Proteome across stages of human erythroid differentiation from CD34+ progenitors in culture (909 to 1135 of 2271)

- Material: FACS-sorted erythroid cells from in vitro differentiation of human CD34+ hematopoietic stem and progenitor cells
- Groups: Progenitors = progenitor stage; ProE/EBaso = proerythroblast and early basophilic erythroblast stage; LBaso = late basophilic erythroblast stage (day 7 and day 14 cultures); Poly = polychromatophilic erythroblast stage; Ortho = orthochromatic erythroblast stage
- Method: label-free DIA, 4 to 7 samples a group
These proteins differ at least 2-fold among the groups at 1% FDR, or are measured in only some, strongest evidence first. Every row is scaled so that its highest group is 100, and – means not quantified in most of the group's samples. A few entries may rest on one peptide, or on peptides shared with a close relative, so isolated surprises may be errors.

symbol,description,Progenitors,ProE/EBaso,LBaso,Poly,Ortho
GALNT7,N-acetylgalactosaminyltransferase 7,100,72,51,24,–
USP7,Ubiquitin carboxyl-terminal hydrolase 7,47,52,59,75,100
KANK2,KN motif and ankyrin repeat domain-containing protein 2,33,47,91,100,100
PRTFDC1,Phosphoribosyltransferase domain-containing protein 1,31,71,75,96,100
UBR4,E3 ubiquitin-protein ligase UBR4,45,50,54,64,100
LSM14B,Protein LSM14 homolog B,85,92,99,100,45
C1S,Complement C1s subcomponent,12,36,40,41,100
SERINC5,Serine incorporator 5,46,100,76,29,18
RRP7A,Ribosomal RNA-processing protein 7 homolog A,86,100,79,59,35
NPC1,NPC intracellular cholesterol transporter 1,36,43,51,68,100
DHX37,Probable ATP-dependent RNA helicase DHX37,100,89,79,56,35
TAF8,Transcription initiation factor TFIID subunit 8,84,100,88,89,25
ABCF3,ATP-binding cassette sub-family F member 3,100,86,72,53,40
IMPDH2,Inosine-5'-monophosphate dehydrogenase 2,99,100,99,78,40
LYSMD2,LysM and putative peptidoglycan-binding domain-containing protein 2,34,47,72,100,73
ATAD2B,ATPase family AAA domain-containing protein 2B,32,39,51,100,48
SLC66A2,Solute carrier family 66 member 2,36,54,70,79,100
ZFYVE1,Zinc finger FYVE domain-containing protein 1,40,47,52,62,100
DPYSL2,Dihydropyrimidinase-related protein 2,100,41,36,36,34
ZNF281,Zinc finger protein 281,100,85,63,46,27
COL18A1,Collagen alpha-1(XVIII) chain,28,83,100,89,63
PDS5B,Sister chromatid cohesion protein PDS5 homolog B,41,38,44,64,100
KHDC4,KH homology domain-containing protein 4,29,28,27,55,100
POLR2L,"DNA-directed RNA polymerases I, II, and III subunit RPABC5",100,79,77,61,38
AGFG2,Arf-GAP domain and FG repeat-containing protein 2,31,99,100,68,42
KIF2A,Kinesin-like protein KIF2A,100,69,55,42,39
RNF213,"Isoform of Q63HN8, E3 ubiquitin-protein ligase RNF213",39,46,50,67,100
MKNK2,MAP kinase-interacting serine/threonine-protein kinase 2,26,50,72,100,55
MAP4K5,Mitogen-activated protein kinase kinase kinase kinase 5,42,37,41,55,100
ARK2N,Protein ARK2N,45,68,80,90,100
MVK,Mevalonate kinase,90,100,100,73,31
TRPV2,Transient receptor potential cation channel subfamily V member 2,100,19,12,–,–
SLFN11,Schlafen family member 11,100,74,64,28,–
MECP2,Methyl-CpG-binding protein 2,40,42,46,63,100
LNPK,Endoplasmic reticulum junction formation protein lunapark,43,54,70,91,100
WDR75,WD repeat-containing protein 75,97,100,84,54,28
PDYN,Proenkephalin-B,100,61,35,20,–
KLHDC8B,Kelch domain-containing protein 8B,29,55,53,54,100
GDI1,Rab GDP dissociation inhibitor alpha,54,31,36,62,100
RPIA,Ribose-5-phosphate isomerase,48,52,58,70,100
PTPN18,Tyrosine-protein phosphatase non-receptor type 18,100,61,48,47,26
FCER1G,High affinity immunoglobulin epsilon receptor subunit gamma,100,9,–,–,–
DCXR,L-xylulose reductase,44,33,42,55,100
FKBPL,FK506-binding protein-like,34,55,67,76,100
HEBP1,Heme-binding protein 1,37,90,100,99,89
SDC4,Syndecan-4,49,100,76,19,–
TEX264,Testis-expressed protein 264,100,74,57,51,23
KLF16,Krueppel-like factor 16,79,100,89,64,25
MINDY3,Ubiquitin carboxyl-terminal hydrolase MINDY-3,36,58,64,74,100
AIDA,"Axin interactor, dorsalization-associated protein",43,56,70,91,100
FES,Tyrosine-protein kinase Fes/Fps,100,57,8,–,–
HMGCS1,"Hydroxymethylglutaryl-CoA synthase, cytoplasmic",83,100,75,28,22
KNSTRN,Small kinetochore-associated protein,42,68,86,100,45
STAU2,Double-stranded RNA-binding protein Staufen homolog 2,100,75,66,59,25
CD34,Hematopoietic progenitor cell antigen CD34,100,16,20,–,–
CENPU,Centromere protein U,40,54,69,93,100
TBC1D22B,TBC1 domain family member 22B,27,34,45,57,100
TUBGCP3,Gamma-tubulin complex component 3,42,50,60,86,100
MRPS22,Small ribosomal subunit protein mS22,100,95,82,58,43
SAA4,Serum amyloid A-4 protein,18,26,25,60,100
PPP1R18,Phostensin,100,9,–,–,–
CD55,Complement decay-accelerating factor,89,37,35,35,100
PARN,Poly(A)-specific ribonuclease PARN,100,85,66,53,39
MTURN,Maturin,35,42,46,72,100
TNXB,"Isoform of P22105, Tenascin-X",24,53,69,100,95
CTTN,Src substrate cortactin,37,74,77,90,100
STAT3,Signal transducer and activator of transcription 3,100,62,56,43,39
RPS27A,Ubiquitin-ribosomal protein eS31 fusion protein,41,46,48,60,100
CIP2A,Protein CIP2A,44,52,69,100,83
LIMD2,LIM domain-containing protein 2,100,28,19,–,–
MVP,Major vault protein,100,84,74,14,54
SLC27A2,Long-chain fatty acid transport protein 2,100,60,46,44,31
WDR46,WD repeat-containing protein 46,100,92,74,32,33
TBL2,Transducin beta-like protein 2,100,80,63,49,41
AMPD3,AMP deaminase 3,27,27,32,60,100
SLC38A10,Solute carrier family 38 member 10,100,54,46,36,21
PROSER2,Proline and serine-rich protein 2,69,76,100,17,–
GRIPAP1,GRIP1-associated protein 1,51,38,42,64,100
GOLM2,Protein GOLM2,100,95,70,49,31
ACTA2/ACTG2,"Actin, aortic smooth muscle",57,33,30,46,100
TCEA1,Transcription elongation factor A protein 1,43,52,59,78,100
IFNGR1,Interferon gamma receptor 1,100,76,57,24,37
GINS4,DNA replication complex GINS protein SLD5,18,22,25,22,100
H2AZ1/H2AZ2,Histone H2A.Z,45,40,46,71,100
LANCL3,LanC-like protein 3,8,11,35,62,100
PPP1R12A,Protein phosphatase 1 regulatory subunit 12A,80,87,100,92,37
GCSAML,Germinal center-associated signaling and motility-like protein,100,14,23,–,–
ERGIC1,Endoplasmic reticulum-Golgi intermediate compartment protein 1,100,74,62,49,38
COIL,Coilin,97,100,82,62,38
DHFR,Dihydrofolate reductase,52,78,94,100,33
SLIRP,"SRA stem-loop-interacting RNA-binding protein, mitochondrial",90,100,88,65,44
EIF2AK2,"Interferon-induced, double-stranded RNA-activated protein kinase",100,90,88,68,42
GSKIP,GSK3B-interacting protein,89,100,85,11,22
ATP6V1C1,V-type proton ATPase subunit C 1,47,69,73,78,100
IMP3,U3 small nucleolar ribonucleoprotein protein IMP3,100,95,76,57,30
ARPC1A,Actin-related protein 2/3 complex subunit 1A,35,30,38,67,100
TLE1,Transducin-like enhancer protein 1,77,100,76,52,19
SDF4,45 kDa calcium-binding protein,100,74,54,26,–
SCARB1,Scavenger receptor class B member 1,100,79,53,29,39
CENPC,Centromere protein C,37,36,44,78,100
CENPN,Centromere protein N,25,34,50,65,100
MAZ,Myc-associated zinc finger protein,17,26,23,58,100
ZFYVE21,Zinc finger FYVE domain-containing protein 21,38,74,87,100,94
KCNAB2,Voltage-gated potassium channel subunit beta-2,100,30,28,35,55
TTK,Dual specificity protein kinase TTK,69,90,100,82,27
PYCR3,Pyrroline-5-carboxylate reductase 3,43,55,67,78,100
TMEM87A,Transmembrane protein 87A,100,93,64,25,–
CKAP2L,Cytoskeleton-associated protein 2-like,33,41,56,94,100
MRPS26,Small ribosomal subunit protein mS26,100,90,76,64,44
SULT1A3/SULT1A4/SULT1A1,Sulfotransferase 1A3,41,34,37,61,100
KLF3,Krueppel-like factor 3,32,49,73,100,86
PGM3,Phosphoacetylglucosamine mutase,92,100,93,96,16
PNPLA6,Patatin-like phospholipase domain-containing protein 6,46,34,43,61,100
TBCC,Tubulin-specific chaperone C,40,36,44,66,100
NAT14,Probable N-acetyltransferase 14,28,22,27,28,100
BAZ1A,Bromodomain adjacent to zinc finger domain protein 1A,93,97,100,95,44
CA3,Carbonic anhydrase 3,–,18,57,47,100
TOP2A,DNA topoisomerase 2-alpha,39,59,77,100,53
IMPA1,Inositol monophosphatase 1,100,44,39,40,49
RIC8A,Chaperone Ric-8A,48,57,71,82,100
MRPL47,Large ribosomal subunit protein uL29m,89,100,84,66,42
FAM222B,Protein FAM222B,–,13,15,59,100
MOB3A,MOB kinase activator 3A,100,53,41,26,–
CAPN5,Calpain-5,–,7,19,65,100
RNF169,E3 ubiquitin-protein ligase RNF169,100,99,80,61,31
TMBIM1,Protein lifeguard 3,26,39,45,58,100
GRK2,Beta-adrenergic receptor kinase 1,100,49,50,44,32
MRPS35,Small ribosomal subunit protein mS35,98,100,89,65,44
GORASP2,Golgi reassembly-stacking protein 2,100,76,65,55,47
NME6,Nucleoside diphosphate kinase 6,100,81,50,22,–
SPTBN1,"Spectrin beta chain, non-erythrocytic 1",46,58,64,83,100
C2CD2L,Phospholipid transfer protein C2CD2L,32,23,30,58,100
NIFK,MKI67 FHA domain-interacting nucleolar phosphoprotein,100,92,76,55,38
ATG2B,Autophagy-related protein 2 homolog B,43,50,69,92,100
STAG1,Cohesin subunit SA-1,43,36,47,76,100
SNUPN,Snurportin-1,100,63,59,48,23
NEMP1,Nuclear envelope integral membrane protein 1,38,57,69,87,100
LIX1L,LIX1-like protein,44,41,43,72,100
DCTD,Deoxycytidylate deaminase,100,73,66,55,28
TJP2,Tight junction protein 2,36,75,100,95,54
POGLUT1,Protein O-glucosyltransferase 1,58,38,34,41,100
SSH2,Protein phosphatase Slingshot homolog 2,99,100,6,–,–
CHMP2B,Charged multivesicular body protein 2b,43,58,68,76,100
GUCD1,Protein GUCD1,27,50,76,89,100
ZNF526,Zinc finger protein 526,67,86,91,100,32
PTTG1,Securin,27,42,67,100,–
PTCD3,Small ribosomal subunit protein mS39,98,100,91,65,45
EHHADH,Peroxisomal bifunctional enzyme,92,100,90,80,41
STAU1,Double-stranded RNA-binding protein Staufen homolog 1,42,51,60,79,100
DDX54,ATP-dependent RNA helicase DDX54,96,100,89,62,39
EMD,Emerin,36,55,63,84,100
EPHB4,Ephrin type-B receptor 4,67,58,58,38,100
MIA3,Transport and Golgi organization protein 1 homolog,100,79,72,63,43
CENPT,Centromere protein T,31,36,62,90,100
MRPL20,Large ribosomal subunit protein bL20m,100,92,82,45,33
C4BPA,C4b-binding protein alpha chain,20,23,37,42,100
LBR,Delta(14)-sterol reductase LBR,36,41,47,70,100
ETV6,Transcription factor ETV6,100,39,25,11,–
PIK3AP1,Phosphoinositide 3-kinase adapter protein 1,100,40,33,34,43
UBE2C,Ubiquitin-conjugating enzyme E2 C,92,100,92,86,27
DDB1,DNA damage-binding protein 1,48,54,60,72,100
OXSR1,Serine/threonine-protein kinase OSR1,43,47,49,69,100
ERCC1,DNA excision repair protein ERCC-1,88,100,100,89,32
OGT,UDP-N-acetylglucosamine--peptide N-acetylglucosaminyltransferase 110 kDa subunit,66,52,45,61,100
GOLGA6L10,"Isoform of A6NI86, Golgin subfamily A member 6-like protein 10",18,18,22,47,100
SLC35B2,Adenosine 3'-phospho 5'-phosphosulfate transporter 1,100,73,70,45,37
NACC1,Nucleus accumbens-associated protein 1,100,75,58,44,44
PPM1F,Protein phosphatase 1F,100,62,54,45,42
ACACA,Acetyl-CoA carboxylase 1,100,93,83,41,27
REXO4,RNA exonuclease 4,100,90,71,58,40
TES,Testin,100,15,15,–,–
GALM,Galactose mutarotase,100,46,37,22,33
SLC11A2,Natural resistance-associated macrophage protein 2,34,50,69,77,100
CLIC1,Chloride intracellular channel protein 1,100,54,49,45,49
OXA1L,Mitochondrial inner membrane protein OXA1L,99,100,86,68,41
RRP15,RRP15-like protein,80,99,100,75,46
ZC3HAV1L,Zinc finger CCCH-type antiviral protein 1-like,100,83,60,49,26
GNAI2,Guanine nucleotide-binding protein G(i) subunit alpha-2,100,60,51,42,37
ITPRIP,"Inositol 1,4,5-trisphosphate receptor-interacting protein",41,34,41,66,100
SBNO1,Protein strawberry notch homolog 1,98,100,86,65,39
AASDHPPT,L-aminoadipate-semialdehyde dehydrogenase-phosphopantetheinyl transferase,79,100,80,60,37
DHRS13,Dehydrogenase/reductase SDR family member 13,38,41,60,100,50
LONP2,"Lon protease homolog 2, peroxisomal",100,96,78,64,33
DDX47,Probable ATP-dependent RNA helicase DDX47,96,100,90,62,39
HTRA2,"Serine protease HTRA2, mitochondrial",41,50,58,78,100
SEC62,Translocation protein SEC62,44,49,51,72,100
CTSW,Cathepsin W,100,10,–,–,–
NCOA6,Nuclear receptor coactivator 6,100,92,83,80,37
PRRC2C,Protein PRRC2C,100,89,89,67,41
RAB38,Ras-related protein Rab-38,100,13,25,48,–
NAT10,RNA cytidine acetyltransferase,100,91,80,48,43
MIPEP,Mitochondrial intermediate peptidase,82,100,78,54,36
PLEC,Plectin,100,42,39,36,40
MRPS23,Small ribosomal subunit protein mS23,96,100,90,63,46
PDAP1,28 kDa heat- and acid-stable phosphoprotein,48,60,67,79,100
EML6,Echinoderm microtubule-associated protein-like 6,100,54,44,31,–
FAM50A,Protein FAM50A,45,66,84,100,89
VWA5A,von Willebrand factor A domain-containing protein 5A,100,47,44,25,32
ACSL4,Long-chain-fatty-acid--CoA ligase 4,100,71,68,48,34
ATP2B1,Plasma membrane calcium-transporting ATPase 1,46,63,84,100,92
EFHD2,EF-hand domain-containing protein D2,100,56,52,46,39
DCTN4,Dynactin subunit 4,48,50,56,71,100
ATP6V1H,V-type proton ATPase subunit H,43,46,58,74,100
MRPS9,Small ribosomal subunit protein uS9m,98,100,80,54,44
MRPL39,Large ribosomal subunit protein mL39,92,100,90,61,46
LDLR,Low-density lipoprotein receptor,97,100,67,24,33
GDE1,Glycerophosphodiester phosphodiesterase 1,30,30,39,45,100
CISD2,CDGSH iron-sulfur domain-containing protein 2,43,47,50,73,100
DYRK1B,Dual specificity tyrosine-phosphorylation-regulated kinase 1B,30,31,47,76,100
DHX33,ATP-dependent RNA helicase DHX33,100,78,62,38,–
MCRS1,Microspherule protein 1,11,11,11,10,100
CNBP,CCHC-type zinc finger nucleic acid binding protein,100,84,75,48,40
BLTP3B,Bridge-like lipid transfer protein family member 3B,33,31,38,54,100
C12orf57,Protein C10,100,59,51,39,–
UTRN,Utrophin,23,32,78,100,–
BZW2,eIF5-mimic protein 1,100,77,68,53,45
BARGIN,Bargin,100,36,34,51,79
BRD1,Bromodomain-containing protein 1,63,100,98,41,9
UBXN1,UBX domain-containing protein 1,47,57,66,75,100
GABPB2,GA-binding protein subunit beta-2,8,100,14,14,21
SHCBP1,SHC SH2 domain-binding protein 1,38,54,73,100,49
GMPR,GMP reductase 1,41,36,37,57,100
RAP2B,Ras-related protein Rap-2b,43,47,44,58,100
CAMK1,Calcium/calmodulin-dependent protein kinase type 1,50,36,37,52,100
APP,Amyloid-beta precursor protein,100,32,20,17,–
CEP250,Centrosome-associated protein CEP250,39,42,45,56,100
GIT1,ARF GTPase-activating protein GIT1,100,67,60,50,26